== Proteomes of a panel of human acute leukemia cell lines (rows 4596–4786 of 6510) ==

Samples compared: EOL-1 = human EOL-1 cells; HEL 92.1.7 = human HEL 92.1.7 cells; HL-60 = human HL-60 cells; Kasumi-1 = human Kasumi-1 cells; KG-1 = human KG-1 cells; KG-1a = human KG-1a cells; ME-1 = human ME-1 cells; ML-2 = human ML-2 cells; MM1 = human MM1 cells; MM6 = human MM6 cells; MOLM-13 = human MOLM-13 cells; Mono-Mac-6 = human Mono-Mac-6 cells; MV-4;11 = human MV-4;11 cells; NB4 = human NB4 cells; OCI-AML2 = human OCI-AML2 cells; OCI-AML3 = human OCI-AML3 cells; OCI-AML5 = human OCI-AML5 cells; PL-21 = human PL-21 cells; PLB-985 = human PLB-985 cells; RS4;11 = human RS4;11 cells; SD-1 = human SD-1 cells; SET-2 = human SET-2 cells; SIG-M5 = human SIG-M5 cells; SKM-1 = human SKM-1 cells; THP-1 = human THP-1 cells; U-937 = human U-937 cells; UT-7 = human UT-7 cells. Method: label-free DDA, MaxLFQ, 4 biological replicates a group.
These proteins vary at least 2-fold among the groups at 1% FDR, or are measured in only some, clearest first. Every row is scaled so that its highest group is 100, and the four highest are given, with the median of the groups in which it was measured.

gene,levels
CD320,"UT-7 (100), NB4 (97), MM6 (51), PLB-985 (40), median of 13 (29)"
CETN2,"SIG-M5 (100), NB4 (83), OCI-AML3 (82), MM1 (73), median of 27 (54)"
NCOA5,"SIG-M5 (100), SD-1 (95), RS4;11 (95), MM1 (92), median of 27 (73)"
UBE2I,"OCI-AML2 (100), THP-1 (97), OCI-AML5 (95), MM1 (92), median of 27 (75)"
TXNL4A,"SET-2 (100), SD-1 (84), PL-21 (74), U-937 (71), median of 27 (56)"
RABGGTB,"SD-1 (100), OCI-AML2 (98), THP-1 (95), Mono-Mac-6 (86), median of 27 (68)"
RPS3A,"SD-1 (100), OCI-AML2 (81), OCI-AML5 (81), PLB-985 (76), median of 27 (64)"
ZNHIT3,"PLB-985 (100), SKM-1 (90), SD-1 (84), UT-7 (80), median of 27 (52)"
PRR3,"SET-2 (100), RS4;11 (62), NB4 (50), MM6 (43), median of 15 (31)"
MAN1B1,"HL-60 (100), Kasumi-1 (97), KG-1 (89), U-937 (72), median of 26 (49)"
ARID3B,"HEL 92.1.7 (100), SD-1 (92), SET-2 (80), EOL-1 (51), median of 18 (38)"
ELAVL1,"SET-2 (100), UT-7 (89), HEL 92.1.7 (72), NB4 (71), median of 27 (56)"
UQCC4,"HL-60 (100), ME-1 (81), KG-1 (75), OCI-AML2 (72), median of 24 (44)"
RPL13,"SD-1 (100), HEL 92.1.7 (74), SIG-M5 (73), UT-7 (70), median of 27 (60)"
MAPK1,"SKM-1 (100), OCI-AML3 (89), OCI-AML5 (80), MM1 (78), median of 27 (66)"
TTC33,"PL-21 (100), PLB-985 (81), ME-1 (62), ML-2 (62), median of 25 (47)"
RALY,"PL-21 (100), ME-1 (97), NB4 (89), HEL 92.1.7 (89), median of 27 (61)"
UMPS,"HEL 92.1.7 (100), SKM-1 (96), THP-1 (96), PL-21 (86), median of 27 (68)"
TOP3A,"OCI-AML3 (100), RS4;11 (90), MV-4;11 (86), THP-1 (81), median of 27 (59)"
TRAPPC11,"SKM-1 (100), ML-2 (85), MM1 (83), RS4;11 (78), median of 27 (57)"
GEMIN6,"NB4 (100), SIG-M5 (87), U-937 (86), PL-21 (86), median of 26 (68)"
GEMIN4,"U-937 (100), HL-60 (92), OCI-AML3 (92), PL-21 (88), median of 27 (62)"
COX7B,"HL-60 (100), MM1 (82), SD-1 (50), KG-1a (48), median of 18 (39)"
SLC25A32,"KG-1 (100), ME-1 (80), MM6 (78), HEL 92.1.7 (77), median of 26 (51)"
LAS1L,"HL-60 (100), SIG-M5 (95), RS4;11 (87), Kasumi-1 (85), median of 27 (66)"
SSRP1,"RS4;11 (100), PLB-985 (97), NB4 (97), MM6 (94), median of 27 (80)"
SAP18,"SET-2 (100), EOL-1 (78), RS4;11 (72), HEL 92.1.7 (68), median of 27 (59)"
HS2ST1,"SET-2 (100), UT-7 (97), KG-1a (88), ME-1 (81), median of 27 (52)"
UBE2E1,"KG-1 (100), THP-1 (98), PLB-985 (90), KG-1a (74), median of 21 (49)"
MRPS28,"HL-60 (100), SD-1 (86), PLB-985 (67), SKM-1 (66), median of 22 (52)"
MAPK3,"MM1 (100), SET-2 (98), PL-21 (97), SKM-1 (85), median of 27 (72)"
RNF20,"UT-7 (100), THP-1 (98), RS4;11 (91), OCI-AML3 (86), median of 27 (67)"
TMEM245,"HL-60 (100), EOL-1 (80), RS4;11 (77), UT-7 (71), median of 25 (48)"
RELB,"SD-1 (100), KG-1a (32), MOLM-13 (27), KG-1 (20), median of 8 (18)"
SETD2,"KG-1a (100), RS4;11 (82), HEL 92.1.7 (82), Mono-Mac-6 (78), median of 27 (69)"
DDX1,"KG-1 (100), ME-1 (92), RS4;11 (89), SET-2 (86), median of 27 (68)"
LRSAM1,"MM1 (100), OCI-AML3 (93), SD-1 (73), OCI-AML2 (71), median of 26 (44)"
ITCH,"MM6 (100), ME-1 (100), PL-21 (96), SKM-1 (85), median of 27 (63)"
CSNK2A2,"NB4 (100), HL-60 (94), PLB-985 (91), Kasumi-1 (91), median of 27 (72)"
GGT5,"EOL-1 (100), ME-1 (48), MM1 (17), MOLM-13 (14), median of 7 (14)"
PIP4K2B,"KG-1a (100), MV-4;11 (92), KG-1 (89), Kasumi-1 (87), median of 27 (61)"
ARFGEF2,"SIG-M5 (100), THP-1 (80), SD-1 (69), HL-60 (67), median of 27 (55)"
ZNF629,"OCI-AML3 (100), ME-1 (98), ML-2 (95), MOLM-13 (86), median of 21 (67)"
PSMC6,"HEL 92.1.7 (100), MM6 (92), SET-2 (89), KG-1 (86), median of 27 (72)"
ACOT11,"SKM-1 (100), ME-1 (90), Kasumi-1 (76), THP-1 (58), median of 16 (41)"
TCERG1,"OCI-AML3 (100), PLB-985 (94), SIG-M5 (92), UT-7 (89), median of 27 (77)"
GCSH,"HL-60 (100), KG-1 (82), NB4 (81), KG-1a (57), median of 19 (24)"
EIF2B4,"HEL 92.1.7 (100), KG-1 (88), U-937 (87), SET-2 (84), median of 27 (72)"
SPAST,"SET-2 (100), HEL 92.1.7 (86), U-937 (84), RS4;11 (82), median of 27 (63)"
IKBKG,"PL-21 (100), Mono-Mac-6 (89), OCI-AML2 (88), OCI-AML5 (82), median of 27 (71)"
EXOC3,"Kasumi-1 (100), HL-60 (81), ME-1 (77), MV-4;11 (71), median of 27 (57)"
SLC30A1,"OCI-AML5 (100), OCI-AML2 (94), HL-60 (87), U-937 (87), median of 24 (59)"
RFX1,"RS4;11 (100), MOLM-13 (88), UT-7 (79), EOL-1 (79), median of 27 (64)"
COPB1,"SD-1 (100), Mono-Mac-6 (95), THP-1 (89), MM6 (88), median of 27 (72)"
CYTL1,"NB4 (100), ME-1 (5)"
ACP1,"RS4;11 (100), NB4 (91), KG-1 (89), Mono-Mac-6 (85), median of 27 (61)"
TREX1,"OCI-AML3 (100), SD-1 (97), RS4;11 (90), ME-1 (80), median of 22 (59)"
LSM2,"ME-1 (100), EOL-1 (90), SD-1 (77), PL-21 (75), median of 27 (49)"
NUP58,"MOLM-13 (100), HL-60 (91), PL-21 (86), ML-2 (81), median of 27 (65)"
SF3B4,"HEL 92.1.7 (100), SET-2 (97), PL-21 (97), UT-7 (86), median of 27 (70)"
CSTF3,"MM6 (100), ME-1 (97), SKM-1 (97), MOLM-13 (97), median of 27 (82)"
POLDIP3,"Kasumi-1 (100), SET-2 (90), NB4 (82), ML-2 (80), median of 27 (66)"
FDX1,"SET-2 (100), OCI-AML2 (97), KG-1a (88), SD-1 (80), median of 22 (45)"
SUMO2,"Kasumi-1 (100), RS4;11 (87), Mono-Mac-6 (87), MM6 (74), median of 27 (56)"
ELP3,"OCI-AML5 (100), HL-60 (91), EOL-1 (89), OCI-AML2 (88), median of 27 (67)"
PLSCR1,"KG-1a (100), SKM-1 (82), KG-1 (79), SET-2 (77), median of 20 (43)"
MRPL51,"HL-60 (100), NB4 (72), SET-2 (69), KG-1 (66), median of 23 (46)"
ZC3HAV1,"UT-7 (100), NB4 (71), OCI-AML5 (70), SET-2 (67), median of 27 (60)"
GAS7,"U-937 (100), MOLM-13 (94), OCI-AML3 (78), ML-2 (50), median of 14 (33)"
C15orf39,"U-937 (100), SD-1 (83), MV-4;11 (78), NB4 (71), median of 23 (46)"
CAPN7,"KG-1a (100), NB4 (89), Mono-Mac-6 (88), MM6 (85), median of 27 (63)"
TUBGCP2,"Kasumi-1 (100), THP-1 (93), OCI-AML2 (87), OCI-AML3 (85), median of 27 (68)"
PDF,"HEL 92.1.7 (100), HL-60 (85), NB4 (80), KG-1a (64), median of 18 (41)"
PAF1,"HEL 92.1.7 (100), OCI-AML2 (98), SET-2 (90), UT-7 (88), median of 27 (72)"
PAIP2,"KG-1a (100), RS4;11 (92), OCI-AML5 (85), EOL-1 (76), median of 24 (49)"
UXS1,"THP-1 (100), HL-60 (98), ME-1 (98), NB4 (94), median of 24 (66)"
YY1,"KG-1a (100), RS4;11 (91), THP-1 (88), ML-2 (78), median of 27 (64)"
RPS2,"SD-1 (100), HL-60 (73), HEL 92.1.7 (73), EOL-1 (72), median of 27 (65)"
DDX23,"THP-1 (100), SET-2 (98), ML-2 (92), SIG-M5 (89), median of 27 (72)"
SH3BP5L,"OCI-AML2 (100), EOL-1 (81), THP-1 (75), MM1 (72), median of 24 (48)"
ARID4B,"RS4;11 (100), OCI-AML2 (78), KG-1 (71), U-937 (70), median of 27 (53)"
XRCC5,"THP-1 (100), SIG-M5 (87), HEL 92.1.7 (84), MV-4;11 (83), median of 27 (75)"
SMIM20,"OCI-AML3 (100), EOL-1 (75), KG-1a (59), ML-2 (59), median of 15 (55)"
TP53RK,"PL-21 (100), UT-7 (99), EOL-1 (94), MV-4;11 (94), median of 27 (75)"
ATF7IP,"SET-2 (100), RS4;11 (87), THP-1 (85), PLB-985 (69), median of 26 (54)"
CCT2,"U-937 (100), SIG-M5 (99), HEL 92.1.7 (98), EOL-1 (92), median of 27 (78)"
BSDC1,"UT-7 (100), ME-1 (45), SET-2 (38), U-937 (36), median of 26 (22)"
ANKRD10,"U-937 (100), PL-21 (78), Mono-Mac-6 (53), MM6 (47), median of 12 (39)"
HNRNPA2B1,"HEL 92.1.7 (100), OCI-AML2 (95), SET-2 (91), PL-21 (90), median of 27 (71)"
DDX17,"KG-1a (100), ME-1 (92), Kasumi-1 (89), OCI-AML5 (81), median of 27 (72)"
RAB33A,"MV-4;11 (100), SET-2 (89), MM1 (77), MOLM-13 (72), median of 20 (55)"
MILR1,"MM1 (100), Mono-Mac-6 (34), MV-4;11 (30), MM6 (28), median of 11 (21)"
RPL10,"U-937 (100), HEL 92.1.7 (99), SIG-M5 (89), OCI-AML2 (87), median of 27 (71)"
RPL10A,"SD-1 (100), HEL 92.1.7 (82), OCI-AML5 (82), EOL-1 (76), median of 27 (60)"
RBM4,"KG-1a (100), SD-1 (98), SET-2 (98), Kasumi-1 (94), median of 27 (71)"
NHEJ1,"HEL 92.1.7 (100), UT-7 (66), U-937 (63), RS4;11 (62), median of 20 (30)"
TBC1D23,"ML-2 (100), OCI-AML3 (90), MM6 (86), Mono-Mac-6 (82), median of 27 (65)"
PHF8,"RS4;11 (100), ML-2 (98), ME-1 (83), U-937 (82), median of 27 (62)"
CD4,"PLB-985 (100), HL-60 (99), MOLM-13 (69), THP-1 (59), median of 10 (43)"
EGFL7,"Kasumi-1 (100), THP-1 (18), MV-4;11 (13), U-937 (6), median of 5 (13)"
TBL1XR1,"Kasumi-1 (100), MM1 (100), RS4;11 (97), ME-1 (96), median of 27 (71)"
RPL18A,"SD-1 (100), HL-60 (99), MOLM-13 (81), EOL-1 (78), median of 27 (67)"
PUSL1,"HL-60 (100), SKM-1 (82), PLB-985 (68), KG-1 (54), median of 19 (35)"
DDB1,"KG-1a (100), SET-2 (93), SD-1 (83), SIG-M5 (73), median of 27 (66)"
WDR82,"U-937 (100), NB4 (94), OCI-AML2 (94), KG-1a (90), median of 27 (76)"
HDAC4,"OCI-AML3 (100), THP-1 (94), SKM-1 (88), MM1 (80), median of 24 (55)"
METTL3,"NB4 (100), OCI-AML3 (100), OCI-AML5 (96), MM1 (96), median of 27 (81)"
DDX46,"THP-1 (100), PLB-985 (86), SIG-M5 (82), HEL 92.1.7 (81), median of 27 (65)"
NELFA,"NB4 (100), EOL-1 (94), KG-1a (80), Kasumi-1 (78), median of 27 (62)"
KDM1B,"MOLM-13 (100), KG-1 (93), MV-4;11 (81), MM6 (77), median of 26 (51)"
ALDOA,"PL-21 (100), MOLM-13 (98), MV-4;11 (89), PLB-985 (85), median of 27 (72)"
USP39,"SKM-1 (100), SIG-M5 (91), MM6 (86), UT-7 (85), median of 27 (64)"
ZBTB8OS,"SKM-1 (100), OCI-AML5 (81), THP-1 (71), HEL 92.1.7 (63), median of 20 (43)"
RAF1,"OCI-AML2 (100), MM6 (73), MM1 (69), SKM-1 (68), median of 27 (52)"
ENAH,"HEL 92.1.7 (100), SET-2 (63), RS4;11 (62), MM6 (60), median of 15 (43)"
MRPL32,"HL-60 (100), SD-1 (84), PLB-985 (83), OCI-AML5 (69), median of 26 (54)"
GALNT3,"KG-1 (100), MOLM-13 (53), SKM-1 (45), HEL 92.1.7 (43), median of 12 (36)"
PIP4P1,"HL-60 (100), ML-2 (80), SIG-M5 (68), MV-4;11 (64), median of 23 (46)"
IPCEF1,"SKM-1 (100), OCI-AML5 (74), Kasumi-1 (55), SIG-M5 (26), median of 12 (21)"
RAB5C,"THP-1 (100), MV-4;11 (98), HL-60 (96), SKM-1 (92), median of 27 (73)"
RAB5A,"NB4 (100), HL-60 (99), ML-2 (93), Mono-Mac-6 (91), median of 27 (62)"
MTCH1,"MM1 (100), HL-60 (98), THP-1 (94), Kasumi-1 (82), median of 27 (62)"
EIF3B,"NB4 (100), U-937 (100), OCI-AML5 (92), PL-21 (89), median of 27 (74)"
NUP133,"HL-60 (100), MOLM-13 (75), KG-1 (73), NB4 (70), median of 27 (59)"
RPL5,"SIG-M5 (100), U-937 (97), OCI-AML2 (93), HEL 92.1.7 (88), median of 27 (79)"
SMARCA5,"RS4;11 (100), THP-1 (80), OCI-AML3 (78), PL-21 (77), median of 27 (63)"
SNRPE,"U-937 (100), ME-1 (86), EOL-1 (72), UT-7 (71), median of 27 (51)"
VPS33B,"ML-2 (100), OCI-AML5 (79), ME-1 (76), OCI-AML2 (73), median of 27 (66)"
HMGN3,"THP-1 (100), MM1 (93), UT-7 (90), Mono-Mac-6 (84), median of 26 (60)"
CFAP298,"HEL 92.1.7 (100), UT-7 (98), KG-1 (91), U-937 (90), median of 25 (64)"
NUBP2,"SD-1 (100), MOLM-13 (90), PL-21 (87), OCI-AML5 (80), median of 27 (62)"
MATK,"HL-60 (100), ME-1 (76), MV-4;11 (75), PLB-985 (72), median of 18 (36)"
SRRM2,"UT-7 (100), RS4;11 (98), OCI-AML3 (91), OCI-AML2 (84), median of 27 (67)"
SNRPA1,"HEL 92.1.7 (100), Mono-Mac-6 (84), SET-2 (82), NB4 (76), median of 27 (64)"
RPS9,"SD-1 (100), MOLM-13 (76), HEL 92.1.7 (76), EOL-1 (74), median of 27 (65)"
CUL1,"UT-7 (100), RS4;11 (98), NB4 (98), OCI-AML5 (98), median of 27 (70)"
EIF3E,"EOL-1 (100), U-937 (86), KG-1 (83), Kasumi-1 (79), median of 27 (69)"
RPS18,"SD-1 (100), HEL 92.1.7 (74), MOLM-13 (71), MM6 (70), median of 27 (64)"
FIP1L1,"UT-7 (100), ME-1 (94), MOLM-13 (94), MV-4;11 (94), median of 27 (74)"
RPAP2,"Kasumi-1 (100), MV-4;11 (80), U-937 (79), ME-1 (77), median of 26 (45)"
MRPS12,"HL-60 (100), PLB-985 (87), KG-1a (69), KG-1 (69), median of 25 (55)"
TRIM4,"ML-2 (100), HEL 92.1.7 (87), Mono-Mac-6 (76), OCI-AML3 (75), median of 27 (58)"
CBLL1,"UT-7 (100), RS4;11 (89), HEL 92.1.7 (69), OCI-AML3 (68), median of 27 (56)"
TRMU,"HL-60 (100), PLB-985 (46), ML-2 (35), SIG-M5 (35), median of 21 (26)"
CEP85,"UT-7 (100), THP-1 (87), MM6 (85), PLB-985 (80), median of 27 (64)"
RPL17,"HEL 92.1.7 (100), SD-1 (97), OCI-AML2 (93), OCI-AML5 (89), median of 27 (72)"
VMA21,"HL-60 (100), ME-1 (70), Mono-Mac-6 (60), UT-7 (56), median of 23 (42)"
PTBP1,"MOLM-13 (100), KG-1a (98), PL-21 (97), Mono-Mac-6 (95), median of 27 (78)"
STRAP,"HEL 92.1.7 (100), PL-21 (100), UT-7 (91), SIG-M5 (91), median of 27 (73)"
LSG1,"SD-1 (100), SIG-M5 (95), HL-60 (92), UT-7 (91), median of 27 (70)"
NRAS,"HL-60 (100), THP-1 (90), ME-1 (73), SD-1 (71), median of 27 (51)"
USP34,"HEL 92.1.7 (100), KG-1a (99), SET-2 (94), OCI-AML3 (91), median of 27 (53)"
DDX49,"PLB-985 (100), HL-60 (78), SKM-1 (77), MV-4;11 (73), median of 27 (61)"
SASS6,"UT-7 (100), THP-1 (88), KG-1 (61), PLB-985 (52), median of 25 (32)"
PFDN4,"UT-7 (100), PL-21 (90), NB4 (87), SET-2 (84), median of 27 (60)"
WIPI2,"NB4 (100), Mono-Mac-6 (97), Kasumi-1 (81), OCI-AML2 (78), median of 27 (62)"
CAND1,"HEL 92.1.7 (100), EOL-1 (99), SET-2 (90), RS4;11 (86), median of 27 (69)"
RFX5,"SD-1 (100), SKM-1 (96), ML-2 (94), OCI-AML5 (93), median of 27 (60)"
NDUFAF6,"HEL 92.1.7 (100), MOLM-13 (93), UT-7 (84), KG-1 (80), median of 24 (42)"
RPA2,"U-937 (100), OCI-AML3 (95), MV-4;11 (92), PL-21 (85), median of 27 (68)"
H4C1,"ML-2 (100), SD-1 (94), RS4;11 (89), ME-1 (76), median of 27 (65)"
ACTR8,"U-937 (100), PLB-985 (80), THP-1 (78), RS4;11 (77), median of 27 (60)"
CDIPT,"ME-1 (100), HL-60 (76), ML-2 (61), MM1 (51), median of 20 (37)"
TOMM40L,"MM1 (100), SKM-1 (88), MM6 (86), Kasumi-1 (68), median of 21 (49)"
RNASE6,"MM1 (100), OCI-AML3 (84), MOLM-13 (62), MM6 (58), median of 10 (39)"
CHD2,"KG-1a (100), MOLM-13 (95), THP-1 (83), PLB-985 (79), median of 26 (50)"
KNSTRN,"RS4;11 (100), SKM-1 (95), THP-1 (95), PL-21 (93), median of 24 (64)"
CEP350,"OCI-AML2 (100), OCI-AML3 (59), MM6 (57), Mono-Mac-6 (52), median of 27 (29)"
PRPF6,"HL-60 (100), THP-1 (86), SIG-M5 (84), SD-1 (80), median of 27 (70)"
NRROS,"OCI-AML2 (100), HL-60 (81), THP-1 (73), KG-1 (71), median of 19 (56)"
TSPAN13,"KG-1a (100), KG-1 (41), Kasumi-1 (20), ME-1 (18), median of 5 (20)"
CSTF2,"U-937 (100), SIG-M5 (86), MOLM-13 (77), MM6 (76), median of 27 (64)"
PAXBP1,"HEL 92.1.7 (100), HL-60 (87), Kasumi-1 (82), PLB-985 (81), median of 27 (64)"
CDC123,"RS4;11 (100), KG-1 (99), THP-1 (96), SIG-M5 (93), median of 27 (70)"
RPL23A,"SD-1 (100), HEL 92.1.7 (97), MM6 (86), OCI-AML5 (79), median of 27 (68)"
CPSF4,"Kasumi-1 (100), Mono-Mac-6 (98), HEL 92.1.7 (95), THP-1 (92), median of 27 (75)"
NSMCE4A,"SD-1 (100), ML-2 (89), KG-1 (86), RS4;11 (86), median of 27 (51)"
FGFR1OP2,"KG-1 (100), NB4 (100), ME-1 (86), RS4;11 (77), median of 26 (54)"
KLF16,"SKM-1 (100), ME-1 (62), MM6 (57), OCI-AML5 (57), median of 26 (42)"
QRICH1,"SET-2 (100), THP-1 (97), RS4;11 (93), MM6 (88), median of 27 (70)"
FPGS,"RS4;11 (100), SD-1 (64), HL-60 (62), MM1 (59), median of 26 (38)"
EIF3K,"PLB-985 (100), SD-1 (94), THP-1 (94), EOL-1 (89), median of 27 (71)"
COPS7B,"NB4 (100), SET-2 (98), SIG-M5 (90), OCI-AML5 (88), median of 27 (68)"
TFDP1,"RS4;11 (100), U-937 (95), PL-21 (91), SD-1 (90), median of 24 (53)"
MAEA,"MOLM-13 (100), KG-1 (79), EOL-1 (76), RS4;11 (74), median of 27 (61)"
TTI2,"ME-1 (100), PL-21 (86), KG-1 (85), EOL-1 (77), median of 27 (66)"
WAPL,"NB4 (100), MM1 (99), RS4;11 (95), Kasumi-1 (94), median of 27 (73)"
FXR1,"HL-60 (100), THP-1 (94), OCI-AML2 (92), Mono-Mac-6 (91), median of 27 (74)"
RBM5,"SIG-M5 (100), SD-1 (93), MM6 (90), THP-1 (85), median of 27 (68)"
YIF1B,"UT-7 (100), THP-1 (80), SET-2 (75), MOLM-13 (64), median of 23 (52)"
POLR1A,"HL-60 (100), KG-1 (85), OCI-AML3 (75), ME-1 (74), median of 27 (64)"